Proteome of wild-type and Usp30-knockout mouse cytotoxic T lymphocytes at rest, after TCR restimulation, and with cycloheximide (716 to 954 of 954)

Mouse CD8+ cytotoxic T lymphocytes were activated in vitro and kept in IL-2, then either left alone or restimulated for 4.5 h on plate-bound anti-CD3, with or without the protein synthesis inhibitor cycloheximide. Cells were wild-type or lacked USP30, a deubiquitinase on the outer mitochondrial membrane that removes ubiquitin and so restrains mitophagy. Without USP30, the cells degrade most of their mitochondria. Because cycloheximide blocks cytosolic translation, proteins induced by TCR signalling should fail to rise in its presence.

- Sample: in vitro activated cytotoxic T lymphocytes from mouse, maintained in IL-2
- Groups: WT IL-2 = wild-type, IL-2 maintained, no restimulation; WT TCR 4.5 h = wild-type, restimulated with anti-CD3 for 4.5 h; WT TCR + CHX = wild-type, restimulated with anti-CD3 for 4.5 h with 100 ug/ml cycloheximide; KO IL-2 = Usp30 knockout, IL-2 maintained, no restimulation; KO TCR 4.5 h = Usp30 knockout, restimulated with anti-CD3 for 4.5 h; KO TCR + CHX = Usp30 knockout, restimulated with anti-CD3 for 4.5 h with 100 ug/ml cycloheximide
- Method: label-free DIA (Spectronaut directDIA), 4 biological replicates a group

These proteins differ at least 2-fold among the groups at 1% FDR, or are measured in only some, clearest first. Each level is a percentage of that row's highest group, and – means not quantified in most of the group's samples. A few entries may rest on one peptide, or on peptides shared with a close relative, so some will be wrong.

gene	protein name	WT IL-2	WT TCR 4.5 h	WT TCR + CHX	KO IL-2	KO TCR 4.5 h	KO TCR + CHX
Pank3	Pantothenate kinase 3	100	100	59	45	70	33
Kpna2	Importin subunit alpha-1	99	100	70	65	69	45
Syne1	Nesprin-1	50	47	45	100	83	87
Lactb	Serine beta-lactamase-like protein LACTB, mitochondrial	94	100	85	32	43	53
Fbxo11	F-box only protein 11	51	100	29	36	75	28
Metap2	Methionine aminopeptidase 2	85	100	70	54	66	41
Nsun6	tRNA (cytosine(72)-C(5))-methyltransferase NSUN6	65	75	22	100	92	72
H2-DMb1	Class II histocompatibility antigen, M beta 1 chain	100	93	89	43	66	30
Sgk3	Serine/threonine-protein kinase Sgk3	100	75	86	49	38	37
TMEM229B	Transmembrane protein 229B	85	94	100	45	53	49
Mindy2	Ubiquitin carboxyl-terminal hydrolase MINDY-2	85	93	100	35	26	25
Tmem161a	Transmembrane protein 161A	49	50	50	85	100	95
Selenok	Selenoprotein K	78	100	62	60	73	42
Txndc9	Thioredoxin domain-containing protein 9	97	100	55	79	90	49
Slc7a3	Cationic amino acid transporter 3	53	54	49	93	99	100
Cd68	Macrosialin	100	78	72	37	45	25
Ctla2a	Protein CTLA-2-alpha	100	72	37	88	76	57
Fastkd5	FAST kinase domain-containing protein 5, mitochondrial	81	100	60	23	–	–
Larp4	La-related protein 4	82	100	59	61	82	50
Dhx32	Putative pre-mRNA-splicing factor ATP-dependent RNA helicase DHX32	100	90	49	56	63	31
Znrf1	E3 ubiquitin-protein ligase ZNRF1	100	62	–	62	58	23
Gatb	Glutamyl-tRNA(Gln) amidotransferase subunit B, mitochondrial	87	95	100	56	31	32
Lamc1	Laminin subunit gamma-1	77	100	–	20	44	–
Itga4	Integrin alpha-4	54	47	56	100	75	86
Fgd3	FYVE, RhoGEF and PH domain-containing protein 3	77	53	43	100	81	67
Il12rb1	Interleukin-12 receptor subunit beta-1	100	80	62	81	69	47
Gk	Glycerol kinase	90	91	100	53	61	49
Selenos	Selenoprotein S	76	100	43	70	92	54
Dgat1	Diacylglycerol O-acyltransferase 1	48	52	62	87	94	100
Lias	Lipoyl synthase, mitochondrial	97	100	58	26	58	17
Ccdc127	Coiled-coil domain-containing protein 127	93	85	100	40	35	25
Hibadh	3-hydroxyisobutyrate dehydrogenase, mitochondrial	100	87	63	40	35	32
Rnf145	RING finger protein 145	100	87	33	59	88	29
F2r	Proteinase-activated receptor 1	100	56	39	53	43	25
Eci2	Enoyl-CoA delta isomerase 2	80	93	100	35	56	46
Akirin2	Akirin-2	96	100	18	79	66	18
Sphk2	Sphingosine kinase 2	53	50	59	100	95	95
Ift20	Intraflagellar transport protein 20 homolog	63	75	30	100	95	49
Fdft1	Squalene synthase	97	100	38	78	76	28
Prelid2	PRELI domain-containing protein 2	100	93	64	17	61	–
Dguok	Deoxyguanosine kinase, mitochondrial	100	87	97	47	50	50
Batf	Basic leucine zipper transcriptional factor ATF-like	42	100	24	–	42	–
Rrad	GTP-binding protein RAD	49	91	39	56	100	52
Rcn3	Reticulocalbin-3	100	85	51	44	48	35
Tfap4	Activator protein 4	100	65	19	94	71	34
Pgs1	CDP-diacylglycerol--glycerol-3-phosphate 3-phosphatidyltransferase, mitochondrial	76	100	79	37	47	46
Selenbp1	Methanethiol oxidase	90	86	100	36	28	37
Bckdhb	2-oxoisovalerate dehydrogenase subunit beta, mitochondrial	96	100	92	35	44	–
Mtch2	Mitochondrial carrier homolog 2	92	97	100	61	44	57
Cks2	Cyclin-dependent kinases regulatory subunit 2	100	88	47	55	50	31
Cd3e	T-cell surface glycoprotein CD3 epsilon chain	100	79	78	78	56	46
Havcr2	Hepatitis A virus cellular receptor 2 homolog	80	100	40	40	66	24
Ormdl1	ORM1-like protein 1	48	37	47	100	96	89
Kit	Mast/stem cell growth factor receptor Kit	–	100	–	–	31	–
Ppa2	Inorganic pyrophosphatase 2, mitochondrial	91	92	100	56	50	54
Cks1b	Cyclin-dependent kinases regulatory subunit 1	94	100	63	68	61	41
Ubl3	Ubiquitin-like protein 3	77	88	48	77	100	48
Glul	Glutamine synthetase	100	73	87	58	40	68
Slc9a6	Sodium/hydrogen exchanger 6	28	54	62	100	78	94
Hspa13	Heat shock 70 kDa protein 13	79	100	37	70	79	35
Cdh1	Cadherin-1	100	54	27	–	–	–
P10404	MLV-related proviral Env polyprotein	91	100	41	79	77	44
Tnfaip3	Tumor necrosis factor alpha-induced protein 3	65	100	45	33	72	30
Ssbp4	Single stranded DNA binding protein 4	99	100	78	52	48	35
Echdc1	Ethylmalonyl-CoA decarboxylase	92	83	100	48	45	52
Serf2	Small EDRK-rich factor 2	69	100	32	61	67	24
Ndufs4	NADH dehydrogenase [ubiquinone] iron-sulfur protein 4, mitochondrial	91	95	100	37	49	49
Nop53	Ribosome biogenesis protein NOP53	65	87	43	82	100	84
Samd9l	Sterile alpha motif domain-containing protein 9-like	91	76	100	68	48	54
Fbxo28	F-box only protein 28	100	97	44	56	65	32
Abhd5	1-acylglycerol-3-phosphate O-acyltransferase ABHD5	47	53	44	85	100	78
Golga7	Golgin subfamily A member 7	100	80	68	82	63	49
Rrp36	Ribosomal RNA processing protein 36 homolog	52	52	41	81	100	93
Mrps2	Small ribosomal subunit protein uS2m	89	100	90	34	45	37
Micos10	MICOS complex subunit Mic10	93	100	86	21	36	26
Pptc7	Protein phosphatase PTC7 homolog	79	100	67	–	35	–
Gfi1b/Gfi1	Zinc finger protein Gfi-1b	45	100	25	32	90	43
Dusp4	Dual specificity protein phosphatase 4	34	100	50	37	100	–
Synj2bp	Synaptojanin-2-binding protein	67	100	88	37	29	32
Etv3	ETS translocation variant 3	74	100	32	50	78	35
Acss1	Acetyl-coenzyme A synthetase 2-like, mitochondrial	85	92	100	28	59	35
Nsun7	Putative methyltransferase NSUN7	95	94	100	50	57	58
Whr1	Winged helix repair factor 1	86	86	28	100	87	98
Gimap6	GTPase IMAP family member 6	68	62	25	100	93	62
Kansl1	KAT8 regulatory NSL complex subunit 1	69	72	36	100	86	71
Rnf169	E3 ubiquitin-protein ligase RNF169	49	49	39	100	87	70
Bnip3	BCL2/adenovirus E1B 19 kDa protein-interacting protein 3	96	100	70	56	21	25
Aars2	Alanine--tRNA ligase, mitochondrial	84	96	100	30	42	30
Nfkbib	NF-kappa-B inhibitor beta	88	60	38	100	77	47
H2-T23	H-2 class I histocompatibility antigen, D-37 alpha chain	98	100	59	79	89	45
Marchf6	E3 ubiquitin-protein ligase MARCHF6	76	100	42	93	99	48
E2f3	Transcription factor E2F3	57	97	39	69	100	41
Pwwp3a	PWWP domain-containing DNA repair factor 3A	100	85	79	57	58	42
Pisd	Phosphatidylserine decarboxylase proenzyme, mitochondrial	83	100	70	43	56	33
Far1	Fatty acyl-CoA reductase 1	95	100	87	43	57	44
Mtss1	Protein MTSS 1	67	75	39	96	100	91
Tnfsf11	Tumor necrosis factor ligand superfamily member 11	37	100	31	53	82	46
Prkx	cAMP-dependent protein kinase catalytic subunit PRKX	100	78	58	58	64	40
Bhlhe40	Class E basic helix-loop-helix protein 40	70	95	42	71	100	40
Rtn4ip1	NAD(P)H oxidoreductase RTN4IP1, mitochondrial	35	40	50	37	30	100
Fpgs	Folylpolyglutamate synthase, mitochondrial	100	98	43	70	86	62
Armc1	Armadillo repeat-containing protein 1	89	100	94	64	59	49
Tmem35b	Transmembrane protein 35B	35	42	44	89	100	91
Pros1	Vitamin K-dependent protein S	69	100	59	55	71	49
Bst2	Bone marrow stromal antigen 2	100	80	48	86	76	46
Armc5	Armadillo repeat-containing protein 5	88	95	42	73	100	49
Smim20	Small integral membrane protein 20	71	100	97	29	–	27
Lgals3bp	Galectin-3-binding protein	100	72	70	68	53	48
Crip2	Cysteine-rich protein 2	58	47	60	100	73	87
Klrd1	Natural killer cells antigen CD94	100	81	41	75	82	41
Aldh4a1	Delta-1-pyrroline-5-carboxylate dehydrogenase, mitochondrial	100	96	96	37	46	43
Mrpl40	Large ribosomal subunit protein mL40	85	100	96	30	44	33
Slc39a6	Zinc transporter ZIP6	100	88	63	62	57	46
Sdcbp2	Syntenin-2	59	46	42	100	89	78
Klhdc2	Kelch domain-containing protein 2	85	100	44	78	77	52
Phlda3	Pleckstrin homology-like domain family A member 3	47	42	30	100	82	51
Irf5	Interferon regulatory factor 5	57	77	35	72	100	77
Gpr108	Protein GPR108	36	59	68	56	84	100
Trim26	Tripartite motif-containing protein 26	91	75	42	100	84	63
Tspan14	Tetraspanin-14	100	61	64	70	47	36
D8Ertd738e	Leydig cell tumor 10 kDa protein homolog	100	92	63	68	74	42
Edem1	ER degradation-enhancing alpha-mannosidase-like protein 1	88	80	48	100	90	65
Hoxc8	Homeobox protein Hox-C8	99	74	45	100	78	45
Zdhhc20	Palmitoyltransferase ZDHHC20	81	100	75	63	71	44
Q80WR5	UPF0688 protein C1orf174 homolog	28	34	64	42	100	91
Rida	2-iminobutanoate/2-iminopropanoate deaminase	49	47	57	100	68	69
Setd6	N-lysine methyltransferase SETD6	48	48	51	70	77	100
Ifitm3	Interferon-induced transmembrane protein 3	100	79	76	31	51	34
Slc38a1	Sodium-coupled neutral amino acid symporter 1	60	70	50	80	100	74
Uros	Uroporphyrinogen-III synthase	66	46	56	91	84	100
Cth	Cystathionine gamma-lyase	26	45	45	98	90	100
Ube2c	Ubiquitin-conjugating enzyme E2 C	100	96	49	67	75	40
Gab2	GRB2-associated-binding protein 2	29	–	30	89	77	100
Scin	Scinderin	93	99	100	45	45	28
Gzmc	Granzyme C	61	47	37	85	100	73
Abcb8	Mitochondrial potassium channel ATP-binding subunit	89	99	100	61	54	44
Ankrd52	Serine/threonine-protein phosphatase 6 regulatory ankyrin repeat subunit C	100	98	86	73	80	50
Pcca	Propionyl-CoA carboxylase alpha chain, mitochondrial	100	95	99	50	47	51
Tnip1	TNFAIP3-interacting protein 1	67	47	56	100	67	76
Arhgef39	Rho guanine nucleotide exchange factor 39	100	76	48	41	36	–
Lef1	Lymphoid enhancer-binding factor 1	83	68	44	100	96	68
Dusp6	Dual specificity protein phosphatase 6	77	49	58	100	52	–
Abcb11	Bile salt export pump	47	67	50	100	92	90
Ckb	Creatine kinase B-type	98	86	100	69	53	48
Dtl	Denticleless protein homolog	100	79	36	86	77	38
Ifih1	Interferon-induced helicase C domain-containing protein 1	58	88	41	85	100	62
Proser1	Proline and serine-rich protein 1	78	100	54	50	52	38
Eif1	Eukaryotic translation initiation factor 1	81	99	44	73	100	46
Slc25a42	Mitochondrial coenzyme A transporter SLC25A42	43	100	93	43	38	–
Mipep	Mitochondrial intermediate peptidase	100	97	94	42	38	40
Timm17a	Mitochondrial import inner membrane translocase subunit Tim17-A	68	100	35	39	55	31
Zbtb33	Transcriptional regulator Kaiso	100	90	67	42	76	42
Appl2	DCC-interacting protein 13-beta	100	85	88	53	45	46
Ndrg2	Protein NDRG2	91	96	100	49	40	50
Fbxl6	F-box/LRR-repeat protein 6	99	95	59	77	100	44
Trappc6a	Trafficking protein particle complex subunit 6A	100	97	53	64	66	40
Des	Desmin	95	81	100	68	47	57
Tbrg1	Transforming growth factor beta regulator 1	64	75	43	96	100	77
Malsu1	Mitochondrial assembly of ribosomal large subunit protein 1	69	100	83	–	–	30
Slamf1	Signaling lymphocytic activation molecule	42	100	49	57	80	62
Jun	Transcription factor Jun	86	100	48	38	96	36
Ipcef1	Interactor protein for cytohesin exchange factors 1	55	50	37	100	86	84
Ctrc	Chymotrypsin-C	100	97	82	84	42	59
Tmem135	Transmembrane protein 135	100	97	93	42	40	35
Zmat3	Zinc finger matrin-type protein 3	63	56	29	100	88	59
Acbd5	Acyl-CoA-binding domain-containing protein 5	94	100	97	53	60	49
Daxx	Death domain-associated protein 6	100	95	74	38	39	38
Nol12	Nucleolar protein 12	52	60	47	94	91	100
Akap11	A kinase anchor protein 11	99	100	40	84	72	41
Mboat2	Membrane-bound glycerophospholipid O-acyltransferase 2	100	95	96	43	42	45
Dhx40	Probable ATP-dependent RNA helicase DHX40	83	76	47	90	100	68
Acss2	Acetyl-coenzyme A synthetase, cytoplasmic	99	87	100	49	47	56
Aldoc	Fructose-bisphosphate aldolase C	92	84	100	48	45	53
Relb	Transcription factor RelB	49	97	44	90	100	69
Mgmt	Methylated-DNA--protein-cysteine methyltransferase	52	47	50	100	88	75
Map6	Microtubule-associated protein 6	100	74	70	67	49	54
Ociad1	OCIA domain-containing protein 1	94	100	66	38	38	34
Ptprs	Receptor-type tyrosine-protein phosphatase S	100	43	67	72	35	–
Cyb5r1	NADH-cytochrome b5 reductase 1	49	54	54	88	100	84
Rbl2	Retinoblastoma-like protein 2	57	54	46	88	100	90
Slc35b3	Adenosine 3'-phospho 5'-phosphosulfate transporter 2	49	52	44	61	100	93
Clspn	Claspin	100	90	37	73	75	53
Tcf25	Ribosome quality control complex subunit TCF25	100	95	61	70	73	40
Sccpdh	Saccharopine dehydrogenase-like oxidoreductase	100	90	92	34	45	36
Slc20a1	Sodium-dependent phosphate transporter 1	76	100	42	60	60	42
Clk4	Dual specificity protein kinase CLK4	53	100	39	62	80	47
Rtel1	Regulator of telomere elongation helicase 1	93	100	74	54	53	39
Slc38a7	Sodium-coupled neutral amino acid transporter 7	52	62	40	89	100	87
Swi5	DNA repair protein SWI5 homolog	89	100	47	57	64	39
Ier5	Immediate early response gene 5 protein	46	100	–	47	81	–
Msmo1	Methylsterol monooxygenase 1	96	100	91	58	60	48
Edaradd	Ectodysplasin-A receptor-associated adapter protein	89	100	50	38	65	52
Ptger2	Prostaglandin E2 receptor EP2 subtype	–	65	–	47	100	–
Grn	Progranulin	100	70	60	64	61	41
Tnk2	Activated CDC42 kinase 1	100	73	94	45	53	58
Vsir	V-type immunoglobulin domain-containing suppressor of T-cell activation	100	95	77	51	65	46
Rreb1	Ras-responsive element-binding protein 1	52	100	47	50	94	61
Gmnn	Geminin	100	67	44	91	79	51
Mccc1	Methylcrotonoyl-CoA carboxylase subunit alpha, mitochondrial	100	100	99	71	50	41
Atp6ap2	Renin receptor	86	100	88	86	78	37
Ccnb2	G2/mitotic-specific cyclin-B2	100	85	56	78	73	47
Rhbdf2	Inactive rhomboid protein 2	67	100	45	75	80	60
Hacl1	2-hydroxyacyl-CoA lyase 1	90	84	100	47	52	55
Il7r	Interleukin-7 receptor subunit alpha	100	60	–	68	85	38
Alg12	Dol-P-Man:Man(7)GlcNAc(2)-PP-Dol alpha-1,6-mannosyltransferase	48	62	65	75	93	100
Ccr5	C-C chemokine receptor type 5	100	78	45	64	42	44
Llgl1	Lethal(2) giant larvae protein homolog 1	44	49	65	100	76	59
Pigb	GPI alpha-1,2-mannosyltransferase 3	48	56	58	75	100	77
Enah	Protein enabled homolog	93	88	100	51	49	57
Rad51	DNA repair protein RAD51 homolog 1	72	78	51	100	61	49
Zwint	Outer kinetochore KNL1 complex subunit ZWINT	74	66	41	79	100	73
Ctsb	Cathepsin B	100	79	78	83	43	51
Pttg1	Securin	64	84	46	82	100	85
Stxbp1	Syntaxin-binding protein 1	78	85	100	59	41	63
Nemp1	Nuclear envelope integral membrane protein 1	38	61	56	93	98	100
Cuedc2	CUE domain-containing protein 2	88	89	46	94	100	64
Syngr3	Synaptogyrin-3	100	89	84	48	50	43
Fam78a	Protein FAM78A	100	53	59	90	46	42
Mrps14	Small ribosomal subunit protein uS14m	95	100	88	47	45	74
Ube2e1	Ubiquitin-conjugating enzyme E2 E1	100	90	55	63	63	41
Cript	Cysteine-rich PDZ-binding protein	91	84	43	79	100	53
Cd247	T-cell surface glycoprotein CD3 zeta chain	100	79	61	87	59	47
Dnajc11	DnaJ homolog subfamily C member 11	75	100	85	65	58	45
Llph	Protein LLP homolog	69	100	44	87	83	65
Bltp3b	Bridge-like lipid transfer protein family member 3B	95	99	48	100	87	89
Bloc1s5	Biogenesis of lysosome-related organelles complex 1 subunit 5	64	44	65	89	93	100
Serpine2	Glia-derived nexin	64	47	46	100	73	72
Exd2	Exonuclease 3'-5' domain-containing protein 2	100	79	90	51	61	45
Kctd5	BTB/POZ domain-containing protein KCTD5	100	99	76	59	69	48
Dot1l	Histone-lysine N-methyltransferase, H3 lysine-79 specific	81	100	58	51	76	47
Ckmt1/Ckmt2	Creatine kinase U-type, mitochondrial	95	79	100	68	50	61
Xpnpep3	Xaa-Pro aminopeptidase 3	78	88	100	45	51	52
Azi2	5-azacytidine-induced protein 2	97	86	100	63	56	50
Srebf2	Sterol regulatory element-binding protein 2	92	100	–	49	69	–
St14	Suppressor of tumorigenicity 14 protein homolog	100	71	61	86	54	48
Itgb7	Integrin beta-7	99	62	100	73	49	54
Ephx1	Epoxide hydrolase 1	50	49	57	98	100	79
Fxyd5	FXYD domain-containing ion transport regulator 5	100	93	50	80	99	64
Espn	Espin	93	90	100	66	49	56